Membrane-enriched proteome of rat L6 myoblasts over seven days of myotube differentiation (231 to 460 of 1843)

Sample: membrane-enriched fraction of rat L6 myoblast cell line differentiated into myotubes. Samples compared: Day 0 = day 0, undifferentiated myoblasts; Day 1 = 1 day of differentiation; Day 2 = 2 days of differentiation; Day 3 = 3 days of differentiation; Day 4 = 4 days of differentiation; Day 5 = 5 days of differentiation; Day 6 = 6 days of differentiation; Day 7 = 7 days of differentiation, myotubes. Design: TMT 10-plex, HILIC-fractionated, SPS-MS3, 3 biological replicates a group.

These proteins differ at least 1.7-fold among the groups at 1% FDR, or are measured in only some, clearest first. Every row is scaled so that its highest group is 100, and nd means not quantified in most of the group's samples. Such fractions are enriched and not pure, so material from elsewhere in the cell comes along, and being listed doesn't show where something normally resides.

| gene | name | Day 0 | Day 1 | Day 2 | Day 3 | Day 4 | Day 5 | Day 6 | Day 7 |
| --- | --- | --- | --- | --- | --- | --- | --- | --- | --- |
| Rab34 | Ras-related protein Rab-34 | 100 | 88 | 55 | 52 | 42 | 39 | 34 | 32 |
| Dnajc1 | Protein Dnajc1 | 100 | 82 | 53 | 51 | 45 | 44 | 37 | 35 |
| Etfa | Electron transfer flavoprotein subunit alpha, mitochondrial | 35 | 42 | 70 | 61 | 77 | 83 | 99 | 100 |
| Fads2 | Acyl-CoA 6-desaturase | 100 | 51 | 40 | 39 | 31 | 38 | 27 | 27 |
| Prdx5 | Isoform of Q9R063, Peroxiredoxin 5, isoform CRA_c | 32 | 35 | 50 | 58 | 69 | 76 | 94 | 100 |
| Tmem119 | Protein Tmem119 | 100 | 78 | 54 | 57 | 45 | 49 | 39 | 34 |
| Slc41a3 | Isoform of Q3SWT5, Solute carrier family 41 member 3 | 100 | 79 | 48 | 45 | 40 | 42 | 34 | 30 |
| St3gal2 | Isoform of Q11205, CMP-N-acetylneuraminate-beta-galactosamide-alpha-2,3-sialyltransferase 2 | 100 | 74 | 43 | 48 | 38 | 42 | 36 | 32 |
| Npc2 | Niemann Pick type C2 | 33 | 44 | 62 | 89 | 100 | 92 | 76 | 76 |
| Slc43a2 | Protein Slc43a2 | 29 | 61 | 68 | 100 | 91 | 100 | 82 | 76 |
| Myoz2 | Myozenin 2 (Predicted), isoform CRA_a | 18 | 29 | 46 | 51 | 78 | 84 | 100 | 99 |
| Flnc | Filamin-C | 36 | 50 | 77 | 78 | 85 | 84 | 98 | 100 |
| Tnnt3 | Isoform of P09739, Troponin T, fast skeletal muscle | 13 | 41 | 68 | 71 | 100 | 86 | 92 | 84 |
| Cers5 | Longevity assurance homolog 5 (S. cerevisiae) (Predicted), isoform CRA_a | 100 | 94 | 66 | 60 | 47 | 44 | 37 | 34 |
| Pdhb | Isoform of P49432, Pyruvate dehydrogenase E1 component subunit beta, mitochondrial | 35 | 38 | 64 | 64 | 85 | 86 | 100 | 97 |
| Ddr2 | Protein Ddr2 | 100 | 79 | 47 | 42 | 37 | 39 | 34 | 33 |
| Inpp4a | Isoform of Q62784, Type I inositol 3,4-bisphosphate 4-phosphatase | 33 | 43 | 61 | 60 | 75 | 81 | 95 | 100 |
| Dnajb5 | Protein Dnajb5 | 32 | 46 | 56 | 54 | 65 | 76 | 90 | 100 |
| Mgat1 | Alpha-1,3-mannosyl-glycoprotein 2-beta-N-acetylglucosaminyltransferase | 100 | 83 | 52 | 50 | 40 | 43 | 35 | 33 |
| Srpk3 | Protein Srpk3 | 30 | 64 | 68 | 85 | 86 | 100 | 86 | 83 |
| Spn | Isoform of P13838, Leukosialin | 100 | 65 | 38 | 42 | 35 | 42 | 36 | 33 |
| Rbm3 | RNA-binding protein 3 | 100 | 57 | 44 | 38 | 35 | 45 | 31 | 29 |
| Suclg1 | Isoform of P13086, Succinate-CoA ligase, GDP-forming, alpha subunit, isoform CRA_b | 35 | 36 | 61 | 63 | 77 | 78 | 100 | 97 |
| Adprhl2 | ADP-ribosylhydrolase like 2 | 35 | 50 | 52 | 77 | 85 | 100 | 93 | 96 |
| Sort1 | Isoform of O54861, Sortilin | 100 | 100 | 41 | 47 | 36 | 52 | 40 | 35 |
| Slc29a1 | Equilibrative nucleoside transporter 1 | 34 | 63 | 75 | 87 | 100 | 95 | 98 | 94 |
| Sorcs2 | Protein Sorcs2 | 53 | 100 | 68 | 72 | 54 | 52 | 38 | 30 |
| Eml2 | Echinoderm microtubule-associated protein-like 2 | 36 | 44 | 60 | 59 | 73 | 88 | 100 | 91 |
| Dmd | Dystrophin | 19 | 20 | 16 | 30 | 39 | 45 | 69 | 100 |
| Ikbip | Inhibitor of nuclear factor kappa-B kinase-interacting protein | 100 | 81 | 70 | 49 | 44 | 45 | 35 | 34 |
| Galnt7 | N-acetylgalactosaminyltransferase 7 | 100 | 90 | 52 | 50 | 41 | 45 | 36 | 34 |
| Pgk1 | Phosphoglycerate kinase 1 | 38 | 35 | 53 | 43 | 67 | 77 | 100 | 89 |
| Kntc1 | Kinetochore associated 1 (Predicted) | 100 | 66 | 58 | 46 | 41 | 35 | 36 | 34 |
| Camk2a | Calcium/calmodulin-dependent protein kinase type II subunit alpha | 26 | 54 | 82 | 82 | 85 | 100 | 99 | 93 |
| Pomt2 | Protein O-mannosyltransferase 2 | 100 | 82 | 56 | 51 | 43 | 42 | 35 | 32 |
| Lrrc8d | Isoform of Q5U308, Volume-regulated anion channel subunit LRRC8D | 100 | 81 | 54 | 53 | 44 | 44 | 36 | 33 |
| Lox | Protein-lysine 6-oxidase | 100 | 59 | 46 | 39 | 32 | 37 | 32 | 29 |
| Ldlr | Isoform of P35952, Low density lipoprotein receptor, isoform CRA_a | 100 | 82 | 59 | 60 | 38 | 46 | 38 | 38 |
| Tnnc1 | Cardiac troponin C | 22 | 69 | 79 | 77 | 100 | 79 | 72 | 41 |
| Aldh2 | Aldehyde dehydrogenase, mitochondrial | 35 | 35 | 53 | 54 | 66 | 73 | 92 | 100 |
| Tpm4 | Tropomyosin alpha-4 chain | 100 | 75 | 41 | 47 | 40 | 41 | 33 | 27 |
| Reep1 | Receptor expression-enhancing protein | 25 | 37 | 40 | 46 | 60 | 79 | 92 | 100 |
| St3gal4 | CMP-N-acetylneuraminate-beta-galactosamide-alpha-2,3-sialyltransferase 4 | 100 | 62 | 43 | 51 | 39 | 44 | 35 | 34 |
| Slc2a4 | Solute carrier family 2, facilitated glucose transporter member 4 | 29 | 48 | 57 | 73 | 73 | 84 | 95 | 100 |
| Axl | Receptor protein-tyrosine kinase | 100 | 86 | 49 | 55 | 40 | 49 | 39 | 39 |
| Stmn1 | Stathmin | 100 | 78 | 33 | 41 | 31 | 30 | 26 | 27 |
| Dnajc9 | DnaJ (Hsp40) homolog, subfamily C, member 9 (Predicted) | 100 | 60 | 39 | 37 | 33 | 38 | 29 | 30 |
| Ptgr2 | Prostaglandin reductase 2 | 31 | 34 | 54 | 50 | 75 | 79 | 100 | 90 |
| Gla | Protein Gla | 31 | 52 | 63 | 88 | 95 | 99 | 96 | 100 |
| Wisp1 | Isoform of Q99PP0, WNT1 inducible signaling pathway protein 1, isoform CRA_c | 100 | 64 | 40 | 44 | 34 | 44 | 34 | 33 |
| Pcdhgb6 | Protein Pcdhgb6 | 100 | 83 | 51 | 51 | 43 | 38 | 33 | 30 |
| Prkar1a | cAMP-dependent protein kinase type I-alpha regulatory subunit | 36 | 51 | 73 | 61 | 75 | 70 | 93 | 100 |
| NEWGENE_621351 | Isoform of P02466, Collagen alpha-2(I) chain | 100 | 74 | 42 | 52 | 38 | 45 | 33 | 34 |
| Gbas | Glioblastoma amplified sequence | 33 | 33 | 45 | 53 | 71 | 80 | 93 | 100 |
| C1galt1 | Isoform of Q9JJ05, Glycoprotein-N-acetylgalactosamine 3-beta-galactosyltransferase 1 | 100 | 87 | 67 | 61 | 53 | 47 | 41 | 36 |
| Slc3a2 | Isoform of Q794F9, 4F2 cell-surface antigen heavy chain | 100 | 89 | 61 | 52 | 45 | 43 | 42 | 41 |
| Erlin1 | ER lipid raft associated 1 | 100 | 83 | 56 | 51 | 46 | 48 | 40 | 39 |
| Htra2 | HtrA serine peptidase 2 | 30 | 36 | 59 | 68 | 88 | 88 | 100 | 98 |
| Rab8a | Isoform of P35280, RAB8 | 28 | 21 | 100 | 20 | 28 | 31 | 22 | 24 |
| Nexn | Isoform of Q9Z2J4, Nexilin | 22 | 31 | 44 | 52 | 63 | 78 | 84 | 100 |
| Col12a1 | Isoform of P70560, Collagen alpha-1(XII) chain | 100 | 76 | 54 | 47 | 41 | 45 | 38 | 37 |
| Trim59 | Protein Trim59 | 100 | 77 | 54 | 46 | 44 | 45 | 38 | 33 |
| Gypc | Glycophorin-C | 100 | 63 | 38 | 38 | 32 | 43 | 35 | 39 |
| Sod1 | Superoxide dismutase [Cu-Zn] | 35 | 39 | 46 | 64 | 72 | 86 | 90 | 100 |
| Cd9 | CD9 antigen | 100 | 67 | 40 | 52 | 36 | 48 | 35 | 37 |
| Cyp20a1 | Isoform of Q6P7D4, Cytochrome P450 20A1 | 100 | 83 | 61 | 51 | 40 | 45 | 37 | 36 |
| Spry1 | Protein Spry1 | 100 | 66 | 40 | 42 | 34 | 39 | 37 | 44 |
| Mical3 | Protein Mical3 | 37 | 47 | 56 | 83 | 89 | 93 | 90 | 100 |
| Sema3b | Protein Sema3b | 34 | 45 | 74 | 80 | 96 | 91 | 100 | 97 |
| Bet1l | Isoform of O35152, BET1-like protein | 100 | 70 | 49 | 43 | 42 | 43 | 38 | 34 |
| Tspan6 | Tetraspanin | 100 | 67 | 51 | 43 | 39 | 39 | 36 | 40 |
| LOC100359539 | Protein LOC100359539 | 100 | 73 | 40 | 53 | 40 | 66 | 41 | 37 |
| Tom1 | Protein Tom1 | 38 | 47 | 69 | 72 | 84 | 81 | 99 | 100 |
| Tnni1 | Isoform of P13413, Troponin I, slow skeletal muscle | 31 | 65 | 99 | 93 | 100 | 81 | 82 | 64 |
| Cdh15 | Cadherin 15 | 96 | 100 | 70 | 74 | 58 | 54 | 44 | 37 |
| Ppap2a | Isoform of O08564, Lipid phosphate phosphohydrolase 1 | 33 | 50 | 51 | 59 | 69 | 73 | 90 | 100 |
| Galnt2 | Polypeptide N-acetylgalactosaminyltransferase | 100 | 82 | 57 | 54 | 46 | 46 | 40 | 38 |
| Tmbim6 | Isoform of P55062, Ab1-011 | 40 | 41 | 100 | 33 | 37 | 37 | 31 | 30 |
| Chst3 | Isoform of Q9QZL2, Sulfotransferase | 100 | 76 | 49 | 56 | 41 | 41 | 33 | 32 |
| Xirp1 | Protein Xirp1 | 35 | 51 | 65 | 68 | 71 | 70 | 92 | 100 |
| Ccdc109b | Protein Ccdc109b | 100 | 85 | 58 | 60 | 49 | 47 | 42 | 37 |
| Slc35a1 | Protein Slc35a1 | 100 | 87 | 59 | 54 | 45 | 45 | 40 | 37 |
| Cox5a | Cytochrome c oxidase subunit 5A, mitochondrial | 100 | 99 | 95 | 98 | 91 | 85 | 65 | 35 |
| Golim4 | Isoform of Q5BJK8, Golgi integral membrane protein 4 | 100 | 77 | 55 | 49 | 46 | 46 | 39 | 39 |
| Afg3l1 | Protein Afg3l1 | 100 | 88 | 63 | 62 | 52 | 50 | 42 | 38 |
| Ubac2 | Phosphoglycerate dehydrogenase like 1 | 100 | 92 | 56 | 59 | 46 | 48 | 42 | 39 |
| Tmem214 | Transmembrane protein 214 | 100 | 90 | 67 | 59 | 49 | 51 | 40 | 38 |
| Gxylt2 | Protein Gxylt2 | 93 | 100 | 82 | 60 | 52 | 46 | 42 | 37 |
| Cdh13 | Cadherin 13 | 93 | 100 | 54 | 58 | 47 | 51 | 44 | 37 |
| Wdfy1 | Protein Wdfy1 | 36 | 41 | 66 | 69 | 77 | 78 | 92 | 100 |
| Klc1 | Kinesin light chain 1 | 38 | 54 | 72 | 79 | 86 | 82 | 96 | 100 |
| Plod2 | Procollagen-lysine,2-oxoglutarate 5-dioxygenase 2 | 100 | 91 | 74 | 54 | 53 | 44 | 45 | 40 |
| Chrnd | Acetylcholine receptor subunit delta | 30 | 59 | 49 | 54 | 79 | 87 | 99 | 100 |
| Slc39a6 | Zinc transporter ZIP6 | 100 | 76 | 53 | 48 | 40 | 45 | 38 | 37 |
| Eno1 | phosphopyruvate hydratase | 39 | 36 | 48 | 56 | 73 | 78 | 93 | 100 |
| Ube2d1 | Isoform of D3ZDK2, Ubiquitin-conjugating enzyme E2 D1 | 30 | 53 | 77 | 66 | 85 | 82 | 100 | 94 |
| Lrrc8a | Volume-regulated anion channel subunit LRRC8A | 100 | 68 | 47 | 47 | 40 | 43 | 34 | 35 |
| Timp2 | Metalloproteinase inhibitor 2 | 38 | 55 | 65 | 83 | 100 | 94 | 90 | 86 |
| Kirrel1 | Kin of IRRE-like protein 1 | 100 | 64 | 44 | 50 | 39 | 46 | 38 | 40 |
| Hiat1 | Hippocampus abundant gene transcript 1 | 100 | 94 | 50 | 57 | 41 | 48 | 39 | 35 |
| Reep4 | Receptor expression-enhancing protein 4 | 100 | 54 | 34 | 29 | 25 | 26 | 24 | 23 |
| Clmp | CXADR-like membrane protein | 100 | 71 | 45 | 48 | 41 | 44 | 37 | 38 |
| Mcts1 | Malignant T-cell-amplified sequence 1 | 38 | 42 | 64 | 59 | 77 | 79 | 96 | 100 |
| Mfsd10 | Protein Mfsd10 | 100 | 78 | 54 | 50 | 45 | 44 | 41 | 38 |
| Nradd | Death domain-containing membrane protein NRADD | 100 | 82 | 60 | 53 | 45 | 50 | 40 | 32 |
| Glb1 | Beta-galactosidase | 38 | 54 | 76 | 100 | 98 | 97 | 91 | 93 |
| C1galt1c1 | C1GALT1-specific chaperone 1 | 100 | 89 | 70 | 57 | 51 | 45 | 39 | 37 |
| Slc7a5 | Large neutral amino acids transporter small subunit 1 | 100 | 98 | 61 | 56 | 46 | 44 | 42 | 41 |
| Pla1a | Phospholipase A1 member A | 38 | 52 | 64 | 70 | 82 | 84 | 100 | 100 |
| Tusc3 | Protein Tusc3 | 100 | 83 | 49 | 48 | 40 | 39 | 33 | 29 |
| Casq2 | Isoform of P51868, Calsequestrin | 30 | 64 | 99 | 83 | 90 | 88 | 93 | 100 |
| Elovl1 | Elongation of very long chain fatty acids protein | 100 | 87 | 54 | 59 | 46 | 48 | 39 | 38 |
| 2900026A02Rik | Protein 2900026A02Rik | 100 | 87 | 57 | 65 | 49 | 47 | 37 | 33 |
| Ubxn8 | Protein Ubxn8 | 100 | 84 | 45 | 57 | 39 | 49 | 36 | 34 |
| Gstm5 | Glutathione S-transferase Mu 5 | 29 | 41 | 50 | 68 | 75 | 81 | 97 | 100 |
| Cox5b | Cytochrome c oxidase subunit 5B, mitochondrial | 100 | 82 | 93 | 97 | 50 | 49 | 36 | 35 |
| Iqgap3 | Protein Iqgap3 | 100 | 56 | 42 | 33 | 38 | 31 | 35 | 35 |
| Shmt1 | Serine hydroxymethyltransferase | 38 | 43 | 59 | 57 | 71 | 81 | 91 | 100 |
| Cers2 | Isoform of Q3T1K1, Longevity assurance homolog 2 (S. cerevisiae) | 100 | 83 | 54 | 56 | 47 | 48 | 41 | 39 |
| Blvrb | Biliverdin reductase B (Flavin reductase (NADPH)) | 40 | 48 | 88 | 64 | 78 | 86 | 100 | 100 |
| Acadl | Long-chain specific acyl-CoA dehydrogenase, mitochondrial | 41 | 39 | 62 | 61 | 77 | 80 | 97 | 100 |
| Daam1 | Dishevelled associated activator of morphogenesis 1 (Predicted) | 100 | 90 | 61 | 65 | 54 | 48 | 43 | 42 |
| Cnbp | CCHC-type zinc finger nucleic acid binding protein | 100 | 65 | 56 | 48 | 38 | 38 | 31 | 31 |
| Igfbp4 | Insulin-like growth factor-binding protein 4 | 95 | 87 | 86 | 100 | 40 | 47 | 33 | 46 |
| Vps26a | Vacuolar protein sorting-associated protein 26A | 39 | 40 | 100 | 59 | 72 | 74 | 79 | 84 |
| RGD1559904 | Protein RGD1559904 | 100 | 81 | 57 | 60 | 50 | 50 | 42 | 43 |
| Epb41l4a | Erythrocyte protein band 4.1-like 4a | 100 | 70 | 35 | 38 | 28 | 31 | 27 | 28 |
| Fxyd5 | FXYD domain-containing ion transport regulator 5 | 100 | 47 | 24 | 25 | 14 | 16 | 12 | 10 |
| Cdh11 | Protein Cdh11 | 100 | 67 | 41 | 47 | 38 | 46 | 36 | 37 |
| Rab30 | Protein Rab30 | 100 | 83 | 58 | 57 | 48 | 46 | 43 | 39 |
| Acot2 | Acyl-coenzyme A thioesterase 2, mitochondrial | 42 | 39 | 44 | 58 | 72 | 85 | 100 | 99 |
| Dcbld2 | Isoform of Q91ZV2, Discoidin, CUB and LCCL domain-containing protein 2 | 100 | 75 | 45 | 52 | 36 | 42 | 36 | 35 |
| Top2a | Isoform of P41516, DNA topoisomerase 2 | 100 | 66 | 47 | 41 | 45 | 47 | 42 | 40 |
| Bpnt2 | Golgi-resident adenosine 3',5'-bisphosphate 3'-phosphatase | 98 | 100 | 75 | 64 | 62 | 59 | 46 | 40 |
| Hacd2 | Protein Hacd2 | 100 | 81 | 56 | 51 | 44 | 44 | 38 | 34 |
| Fndc3b | Protein Fndc3b | 100 | 85 | 60 | 58 | 50 | 45 | 42 | 40 |
| Sqstm1 | Sequestosome-1 | 41 | 49 | 59 | 50 | 63 | 71 | 89 | 100 |
| Tead4 | Protein Tead4 | 33 | 64 | 98 | 82 | 91 | 94 | 100 | 92 |
| Scp2 | Isoform of P11915, Non-specific lipid-transfer protein | 42 | 41 | 55 | 62 | 74 | 82 | 99 | 100 |
| Bckdhb | Isoform of P35738, 2-oxoisovalerate dehydrogenase subunit beta, mitochondrial | 41 | 46 | 79 | 75 | 85 | 91 | 100 | 100 |
| Reep5 | Receptor expression-enhancing protein 5 | 28 | 32 | 100 | 46 | 60 | 69 | 72 | 81 |
| Incenp | Protein Incenp | 100 | 77 | 30 | 36 | 34 | 45 | 28 | 26 |
| Ccdc58 | Coiled-coil domain containing 58 (Predicted), isoform CRA_c | 35 | 50 | 72 | 87 | 98 | 97 | 98 | 100 |
| Ephb4 | Protein Ephb4 | 100 | 60 | 39 | 41 | 40 | 45 | 40 | 42 |
| Tpp1 | Isoform of Q9EQV6, Tripeptidyl peptidase I | 40 | 43 | 67 | 76 | 87 | 94 | 93 | 100 |
| Csgalnact2 | Protein Csgalnact2 | 100 | 71 | 48 | 51 | 41 | 47 | 40 | 38 |
| Srl | 5-hydroxytryptamine receptor 2B | 33 | 100 | 87 | 77 | 84 | 78 | 89 | 97 |
| Serpinb6 | Protein Serpinb6 | 40 | 38 | 54 | 51 | 66 | 78 | 90 | 100 |
| Ctsd | Cathepsin D | 39 | 50 | 66 | 98 | 100 | 91 | 82 | 78 |
| Glt8d2 | Protein Glt8d2 | 100 | 80 | 47 | 53 | 39 | 51 | 39 | 36 |
| AABR07028748.1 | Glyceraldehyde-3-phosphate dehydrogenase | 29 | 38 | 60 | 55 | 75 | 72 | 100 | 92 |
| Lbr | Delta(14)-sterol reductase LBR | 100 | 82 | 54 | 50 | 45 | 46 | 41 | 42 |
| Atp7a | Copper-transporting ATPase 1 | 84 | 100 | 70 | 65 | 54 | 52 | 43 | 41 |
| Tm9sf4 | Isoform of Q4KLL4, Transmembrane 9 superfamily member 4 | 100 | 94 | 67 | 61 | 49 | 50 | 44 | 42 |
| Camk2g | Calcium/calmodulin-dependent protein kinase type II subunit gamma | 39 | 55 | 69 | 78 | 87 | 85 | 92 | 100 |
| Sec62 | Translocation protein SEC62 | 100 | 87 | 57 | 54 | 50 | 47 | 45 | 43 |
| Fzd2 | Isoform of Q08464, Frizzled-2 | 100 | 81 | 68 | 44 | 39 | 41 | 35 | 32 |
| Lrrn4cl | Protein Lrrn4cl | 38 | 49 | 48 | 62 | 73 | 91 | 95 | 100 |
| Nagk | N-acetyl-D-glucosamine kinase | 41 | 45 | 62 | 66 | 76 | 78 | 93 | 100 |
| Chst15 | Isoform of Q8CHI9, Sulfotransferase | 100 | 73 | 52 | 68 | 48 | 50 | 40 | 42 |
| Myl6 | Isoform of Q64119, Protein LOC102551071 | 100 | 80 | 67 | 68 | 59 | 56 | 43 | 34 |
| Slc25a11 | Isoform of P97700, Mitochondrial 2-oxoglutarate/malate carrier protein | 43 | 46 | 53 | 68 | 82 | 92 | 95 | 100 |
| Gaa | Lysosomal alpha-glucosidase | 38 | 54 | 76 | 94 | 99 | 100 | 94 | 89 |
| Soat1 | Isoform of O70536, O-acyltransferase | 100 | 74 | 46 | 50 | 37 | 41 | 36 | 35 |
| Srpr | Protein Srpr | 100 | 80 | 52 | 52 | 44 | 47 | 44 | 48 |
| RGD1309079 | Isoform of D4A3J1, Protein RGD1309079 | 96 | 100 | 88 | 67 | 56 | 52 | 45 | 40 |
| Lgr4 | Leucine-rich repeat-containing G-protein coupled receptor 4 | 100 | 66 | 45 | 45 | 41 | 43 | 40 | 37 |
| Cdca3 | Cell division cycle-associated protein 3 | 100 | 78 | 36 | 44 | 46 | 72 | 44 | 42 |
| Chpf | Chondroitin polymerizing factor | 100 | 86 | 72 | 66 | 51 | 55 | 46 | 41 |
| Tspan33 | Tetraspanin | 100 | 79 | 51 | 56 | 40 | 50 | 39 | 43 |
| Mboat1 | Protein Mboat1 | 100 | 85 | 64 | 53 | 43 | 45 | 35 | 31 |
| Ass1 | Argininosuccinate synthase | 25 | 100 | 24 | 34 | 28 | 31 | 33 | 30 |
| Fermt3 | Fermt3 protein | 41 | 34 | 55 | 66 | 92 | 100 | 98 | 100 |
| Lrp1 | Prolow-density lipoprotein receptor-related protein 1 | 100 | 74 | 53 | 53 | 43 | 47 | 40 | 40 |
| Pla2r1 | Mannose receptor, C type 2 (Predicted) | 100 | 96 | 51 | 50 | 30 | 28 | 28 | 28 |
| Fut8 | Isoform of Q6EV76, Alpha-(1,6)-fucosyltransferase | 100 | 87 | 57 | 56 | 46 | 49 | 44 | 40 |
| Slc25a10 | Mitochondrial dicarboxylate carrier | 100 | 80 | 57 | 50 | 46 | 48 | 42 | 36 |
| Igfbp6 | Insulin-like growth factor-binding protein 6 | 40 | 73 | 94 | 100 | 95 | 96 | 83 | 81 |
| Fam114a1 | Protein Fam114a1 | 100 | 78 | 67 | 56 | 51 | 47 | 44 | 39 |
| Dlgap4 | Isoform of P97839, Discs, large homolog-associated protein 4 (Drosophila) | 39 | 74 | 72 | 89 | 96 | 100 | 97 | 100 |
| A0A0G2K613 | Uncharacterized protein | 100 | 97 | 62 | 62 | 58 | 67 | 49 | 31 |
| Itga3 | Isoform of D3ZQM3, Integrin alpha 3 variant A | 100 | 89 | 66 | 55 | 52 | 50 | 48 | 46 |
| Mpzl1 | Myelin protein zero-like protein 1 | 100 | 67 | 40 | 51 | 41 | 47 | 42 | 45 |
| Fam20b | Protein Fam20b | 100 | 84 | 52 | 54 | 45 | 51 | 42 | 40 |
| Pgm1 | Phosphoglucomutase-1 | 40 | 42 | 51 | 56 | 70 | 79 | 97 | 100 |
| Idua | Protein Idua | 42 | 54 | 76 | 88 | 100 | 97 | 95 | 91 |
| Cavin4 | Caveolae-associated protein 4 | 32 | 48 | 81 | 63 | 83 | 86 | 97 | 100 |
| Decr1 | Isoform of Q64591, 2,4-dienoyl CoA reductase 1, mitochondrial, isoform CRA_a | 34 | 35 | 73 | 59 | 80 | 88 | 100 | 100 |
| Slc7a6 | Y+L amino acid transporter 2 | 100 | 79 | 52 | 46 | 40 | 38 | 36 | 33 |
| Spcs1 | Protein Spcs1 | 100 | 95 | 69 | 66 | 56 | 53 | 49 | 46 |
| Cstb | Cystatin-B | 34 | 40 | 51 | 60 | 66 | 78 | 97 | 100 |
| Nos1ap | Isoform of O54960, Protein LOC100361087 | 38 | 55 | 68 | 81 | 90 | 86 | 92 | 100 |
| Cav3 | Caveolin-3 | 37 | 61 | 47 | 80 | 85 | 82 | 97 | 100 |
| Slc2a5 | Solute carrier family 2, facilitated glucose transporter member 5 | 100 | 78 | 46 | 48 | 35 | 38 | 33 | 32 |
| Bri3bp | Bri3 binding protein | 100 | 84 | 56 | 57 | 46 | 47 | 42 | 42 |
| Cers4 | Longevity assurance homolog 4 (S. cerevisiae) (Predicted) | 100 | 70 | 34 | 48 | 39 | 44 | 37 | 36 |
| Tmem256 | Protein Tmem256 | 35 | 39 | 53 | 53 | 63 | 81 | 85 | 100 |
| Tm9sf2 | Transmembrane 9 superfamily member 2 | 100 | 88 | 70 | 53 | 43 | 48 | 39 | 35 |
| Tm9sf1 | Transmembrane 9 superfamily member 1 | 100 | 83 | 69 | 56 | 49 | 50 | 43 | 40 |
| Eef1g | Elongation factor 1-gamma | 42 | 49 | 77 | 70 | 79 | 84 | 100 | 96 |
| Tmx1 | Protein Tmx1 | 100 | 87 | 60 | 60 | 49 | 50 | 45 | 45 |
| Pdk2 | Isoform of Q64536, | 40 | 44 | 53 | 62 | 75 | 88 | 100 | 96 |
| Hk2 | Hexokinase-2 | 40 | 47 | 52 | 62 | 76 | 82 | 96 | 100 |
| Reep3 | Receptor expression-enhancing protein | 100 | 70 | 60 | 47 | 42 | 42 | 37 | 34 |
| Tollip | Toll-interacting protein | 37 | 41 | 63 | 61 | 76 | 75 | 94 | 100 |
| Hagh | Isoform of O35952, Hydroxyacyl glutathione hydrolase | 29 | 35 | 36 | 50 | 69 | 78 | 90 | 100 |
| Cmtm7 | Protein Cmtm7 | 100 | 99 | 67 | 62 | 50 | 50 | 42 | 38 |
| Hmgcr | 3-hydroxy-3-methylglutaryl-coenzyme A reductase | 100 | 94 | 72 | 56 | 40 | 41 | 34 | 31 |
| Mapre3 | Microtubule-associated protein RP/EB family member 3 | 34 | 45 | 59 | 66 | 75 | 84 | 100 | 79 |
| Akr1b1 | Aldo-keto reductase family 1 member B1 | 39 | 44 | 56 | 64 | 73 | 85 | 91 | 100 |
| Acot9 | Acyl-CoA thioesterase 9 | 41 | 43 | 58 | 62 | 72 | 77 | 91 | 100 |
| Sulf2 | Protein Sulf2 | 100 | 90 | 68 | 57 | 57 | 50 | 50 | 45 |
| Scd1 | Acyl-CoA desaturase 1 | 97 | 100 | 81 | 89 | 51 | 63 | 47 | 43 |
| Pebp1 | Phosphatidylethanolamine-binding protein 1 | 33 | 40 | 49 | 49 | 76 | 88 | 96 | 100 |
| Jam3 | Junctional adhesion molecule C | 93 | 100 | 65 | 61 | 49 | 47 | 42 | 38 |
| Fuca1 | Isoform of P17164, Fucosidase, alpha-L-1, tissue, isoform CRA_a | 39 | 46 | 70 | 89 | 94 | 100 | 92 | 100 |
| Acadm | Medium-chain specific acyl-CoA dehydrogenase, mitochondrial | 42 | 43 | 64 | 60 | 74 | 77 | 96 | 100 |
| Cyb5b | Cytochrome b5 type B | 100 | 87 | 75 | 66 | 59 | 56 | 50 | 43 |
| Bpgm | Phosphoglycerate mutase | 38 | 49 | 70 | 69 | 76 | 86 | 100 | 98 |
| Vangl1 | Protein Vangl1 | 100 | 84 | 45 | 50 | 40 | 45 | 38 | 39 |
| Scrn1 | Secernin-1 | 43 | 62 | 96 | 86 | 96 | 94 | 100 | 99 |
| Tm6sf1 | Protein Tm6sf1 | 18 | 30 | 45 | 58 | 74 | 85 | 94 | 100 |
| Mfsd14b | Hippocampus abundant transcript-like protein 1 | 100 | 86 | 45 | 54 | 40 | 46 | 38 | 32 |
| RGD1309362 | Interferon-gamma-inducible GTPase Ifgga1 protein | 100 | 76 | 45 | 70 | 44 | 52 | 35 | 41 |
| Uba1 | Ubiquitin-like modifier-activating enzyme 1 | 41 | 43 | 68 | 58 | 74 | 84 | 100 | 92 |
| Slc30a7 | Zinc transporter 7 | 100 | 82 | 57 | 56 | 46 | 49 | 41 | 38 |
| Cdk13 | Protein Cdk13 | 100 | 76 | 47 | 50 | 45 | 43 | 37 | 41 |
| Anxa6 | Isoform of P48037, Annexin | 43 | 50 | 82 | 68 | 80 | 86 | 97 | 100 |
| Rrp1b | Protein Rrp1b | 66 | 100 | 62 | 54 | 42 | 44 | 40 | 38 |
| Dad1 | Dolichyl-diphosphooligosaccharide--protein glycosyltransferase subunit DAD1 | 100 | 88 | 67 | 68 | 54 | 52 | 49 | 39 |